Bordetella pertussis Tohama I cellular proteome over a batch bioreactor culture

Bordetella pertussis, the cause of whooping cough, was grown in small batch bioreactors in a chemically defined medium derived from Stainer-Scholte medium, under conditions meant to mimic industrial vaccine production. Cells were sampled at intervals from 4 to 26 hours for whole-cell proteomics. In this culture, cysteine appears to run out early in exponential growth, and proline runs out around 18 h 45 min. Proline is a preferred carbon and nitrogen source for this bacterium and is broken down by the bifunctional enzyme PutA.

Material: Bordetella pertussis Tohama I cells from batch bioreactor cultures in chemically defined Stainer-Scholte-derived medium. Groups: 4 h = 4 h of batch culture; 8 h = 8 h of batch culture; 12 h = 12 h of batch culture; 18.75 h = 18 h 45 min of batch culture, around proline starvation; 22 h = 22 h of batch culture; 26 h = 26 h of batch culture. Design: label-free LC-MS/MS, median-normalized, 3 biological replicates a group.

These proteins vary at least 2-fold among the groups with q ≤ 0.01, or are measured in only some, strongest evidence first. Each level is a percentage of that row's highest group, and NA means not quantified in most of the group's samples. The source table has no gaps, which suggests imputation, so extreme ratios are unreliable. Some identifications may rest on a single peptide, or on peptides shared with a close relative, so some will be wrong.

| gene name | protein | 4 h | 8 h | 12 h | 18.75 h | 22 h | 26 h |
| --- | --- | --- | --- | --- | --- | --- | --- |
| BP3433 | DUF934 domain-containing protein | <1 | 12 | 22 | 100 | 93 | 59 |
| BP3435 | DUF6817 domain-containing protein | 30 | <1 | 41 | 100 | 99 | 89 |
| BP3802 | Extracellular solute-binding protein | <1 | <1 | <1 | 62 | 80 | 100 |
| BP3445 | NUDIX hydrolase | 87 | <1 | 93 | 94 | 74 | 100 |
| BP2722 | P-type Zn(2+) transporter | 100 | <1 | <1 | <1 | <1 | <1 |
| BP3441 | Phasin domain-containing protein | 17 | 15 | 14 | 100 | 66 | 16 |
| BP3096 | Hydrolase | 23 | 11 | 29 | 78 | 80 | 100 |
| BP1364 | Amino-acid ABC transporter, periplasmic amino acid-binding protein | 20 | 21 | 33 | 93 | 100 | 88 |
| BP1005 | DUF3141 domain-containing protein | 20 | 17 | 17 | 100 | 75 | 23 |
| adhI | S-(hydroxymethyl)glutathione dehydrogenase | 84 | 100 | 72 | 36 | 24 | 19 |
| BP3425 | Carbonic anhydrase | 94 | 100 | 76 | 50 | 37 | 27 |
| BP1363 | Amino-acid ABC transporter, permease protein | 16 | 17 | 29 | 79 | 100 | 91 |
| putA | Bifunctional protein PutA | 90 | 91 | 100 | 57 | 50 | 25 |
| metN | Methionine import ATP-binding protein MetN | 27 | 41 | 58 | 85 | 100 | 80 |
| BP3097 | Zinc finger CGNR domain-containing protein | 15 | 9 | 51 | 83 | 88 | 100 |
| BP0627 | Probable enoyl-CoA hydratase/isomerase | 34 | 45 | 54 | 34 | 56 | 100 |
| BP1706 | Probable ATP-binding protein YbiT | 97 | 100 | 96 | 24 | 40 | 40 |
| BP3077 | Outer membrane protein | 29 | 36 | 62 | 94 | 100 | 87 |
| BP0779 | DUF2817 domain-containing protein | 37 | 41 | 69 | 91 | 100 | 82 |
| BP0398 | Membrane protein | 100 | 73 | 60 | 38 | 31 | 38 |
| BP1358 | Exported protein | 97 | 100 | 84 | 38 | 38 | 52 |
| pdhA | Pyruvate dehydrogenase E1 component, alpha subunit | 33 | 42 | 51 | 31 | 57 | 100 |
| BP3082 | Transport protein ATP-binding | 32 | 38 | 75 | 90 | 97 | 100 |
| BP1561 | Exported protein | 14 | 55 | 100 | 36 | 27 | 18 |
| BP2818 | Lipoprotein | 39 | 46 | 53 | 100 | 93 | 71 |
| BP2747 | ABC transport solute-binding protein | 89 | 100 | 99 | 69 | 57 | 43 |
| BP0782 | Exported protein | 39 | 48 | 68 | 98 | 100 | 80 |
| BP0783 | Dioxygenase | 41 | 49 | 79 | 95 | 100 | 83 |
| ompQ | Outer membrane porin protein OmpQ | 45 | 49 | 61 | 79 | 94 | 100 |
| modC | Molybdenum import ATP-binding protein ModC | 32 | 47 | 70 | 90 | 92 | 100 |
| BP3522 | Membrane protein | 23 | 24 | 43 | 97 | 95 | 100 |
| BP0465 | Probable aldehyde dehydrogenase | 43 | 41 | 44 | 87 | 81 | 100 |
| BP1204 | TIM-barrel domain-containing protein | 71 | 97 | 100 | 61 | 53 | 39 |
| ilvB | Acetolactate synthase large subunit | 38 | 47 | 77 | 94 | 100 | 83 |
| ldh | L-lactate dehydrogenase | 41 | 37 | 41 | 100 | 92 | 80 |
| BP0937 | Phage-related protein | 82 | 100 | 95 | 43 | 59 | 75 |
| BP2744 | ABC transport protein, ATP-binding component | 88 | 93 | 100 | 71 | 57 | 45 |
| BP0624 | Substrate-CoA ligase | 32 | 34 | 44 | 27 | 47 | 100 |
| BP1838 | Exported protein | 42 | 38 | 43 | 66 | 71 | 100 |
| BP0628 | Pyruvate dehydrogenase E1 beta subunit | 43 | 52 | 60 | 36 | 64 | 100 |
| BP1360 | 2-dehydropantoate 2-reductase | 99 | 100 | 86 | 57 | 49 | 52 |
| BP0380 | Sodium:sulfate symportert | 50 | 45 | 47 | 100 | 83 | 75 |
| dnt | Dermonecrotic toxin | 34 | 55 | 71 | 81 | 95 | 100 |
| BP2894 | LysR-family transcriptional regulator | 73 | 89 | 100 | 61 | 55 | 33 |
| BP2399 | Transcriptional regulator | 56 | 62 | 70 | 38 | 61 | 100 |
| BP2924 | Exported protein | 48 | 60 | 60 | 98 | 100 | 87 |
| msrP | Protein-methionine-sulfoxide reductase catalytic subunit MsrP | 100 | 96 | 65 | 49 | 38 | 36 |
| BP1004 | Phosphate acetyl/butaryl transferase | 44 | 43 | 40 | 100 | 86 | 65 |
| fpr | Ferredoxin--NADP reductase | 49 | 55 | 60 | 100 | 61 | 41 |
| fadD | Long-chain-fatty-acid--CoA ligase | 79 | 68 | 52 | 20 | 54 | 100 |
| amiC | N-acetylmuramoyl-L-alanine amidase AmiC | 96 | 98 | 100 | 84 | 69 | 47 |
| BP0035 | D,D-heptose 1,7-bisphosphate phosphatase | 100 | 90 | 64 | 54 | 62 | 47 |
| BP1320 | Pyridoxal phosphate homeostasis protein | 57 | 51 | 50 | 90 | 100 | 75 |
| ileS | Isoleucine--tRNA ligase | 88 | 100 | 73 | 52 | 51 | 47 |
| vag8 | Autotransporter | 46 | 65 | 80 | 95 | 100 | 97 |
| BP3776 | MttA/Hcf106 family protein | 95 | 100 | 58 | 47 | 42 | 38 |
| BP3080 | Periplasmic solute binding protein | 43 | 57 | 71 | 100 | 90 | 84 |
| BP2864 | Alcohol dehydrogenase | 49 | 42 | 69 | 100 | 97 | 98 |
| msrB | Peptide methionine sulfoxide reductase MsrB | 100 | 97 | 44 | 38 | 35 | 38 |
| BP3079 | DUF1007 family protein | 33 | 48 | 70 | 100 | 78 | 67 |
| BP3131 | Oxygenase | 72 | 73 | 80 | 45 | 62 | 100 |
| BP0777 | Probable Zinc-binding dehydrogenase | 39 | 43 | 77 | 100 | 95 | 72 |
| glgB | 1,4-alpha-glucan branching enzyme GlgB | 83 | 100 | 92 | 37 | 81 | 64 |
| BP2743 | ABC transport protein, ATP-binding component | 85 | 92 | 100 | 68 | 60 | 48 |
| garK | Glycerate kinase | 47 | 47 | 55 | 83 | 88 | 100 |
| BP2067 | Superoxide dismutase [Cu-Zn] | 54 | 57 | 42 | 74 | 75 | 100 |
| BP2991 | Acyl carrier protein | 98 | 100 | 59 | 36 | 36 | 50 |
| nemA | N-ethylmaleimide reductase | 71 | 100 | 76 | 75 | 81 | 46 |
| gcvH | Glycine cleavage system H protein | 48 | 52 | 42 | 100 | 78 | 63 |
| BP1205 | Polyketide cyclase / dehydrase and lipid transport | 58 | 85 | 100 | 68 | 58 | 47 |
| uvrA | UvrABC system protein A | 80 | 100 | 68 | 49 | 57 | 41 |
| phbB | Acetoacetyl-CoA reductase | 47 | 50 | 59 | 43 | 54 | 100 |
| nnrD | ADP-dependent (S)-NAD(P)H-hydrate dehydratase | 46 | 53 | 59 | 62 | 75 | 100 |
| iscU | Iron-sulfur cluster assembly scaffold protein IscU | 93 | 100 | 44 | 49 | 40 | 37 |
| BP3576 | ABC transporter ATP-binding protein | 68 | 79 | 82 | 46 | 52 | 100 |
| BP2581 | Uncharacterized protein | 47 | 65 | 75 | 64 | 92 | 100 |
| aroK | Shikimate kinase | 71 | 100 | 74 | 47 | 51 | 36 |
| BP1192 | Exported protein | 83 | 86 | 91 | 46 | 100 | 92 |
| BP1152 | Exported protein | 43 | 66 | 65 | 60 | 47 | 100 |
| coq7 | 3-demethoxyubiquinol 3-hydroxylase | 58 | 50 | 51 | 100 | 68 | 71 |
| cyaB | Cyclolysin secretion/processing ATP-binding protein CyaB | 82 | 100 | 96 | 63 | 59 | 47 |
| trmD | tRNA (guanine-N(1)-)-methyltransferase | 100 | 64 | 88 | 43 | 77 | 47 |
| BP0224 | YCII-related domain-containing protein | 63 | 62 | 49 | 78 | 100 | 98 |
| BP1362 | Amino-acid ABC transporter, ATP-binding protein | 44 | 55 | 56 | 88 | 90 | 100 |
| BP0189 | Uncharacterized protein | 64 | 59 | 46 | 83 | 89 | 100 |
| BP0181 | Exported protein | 100 | 80 | 73 | 49 | 57 | 54 |
| BP2712 | Exported protein | 100 | 90 | 83 | 48 | 82 | 54 |
| BP2751 | Membrane protein | 78 | 100 | 85 | 71 | 58 | 50 |

PutA stays near its maximum up to 12 h and then falls to a quarter of that level by 26 h, which fits proline running out. From 18 h 45 min onward, ribosomal proteins are generally lower, while an amino-acid ABC transporter (BP1363/BP1364), the methionine importer MetN and the porin OmpQ rise. These shifts are consistent with slower growth and a turn toward other nutrients once proline is gone.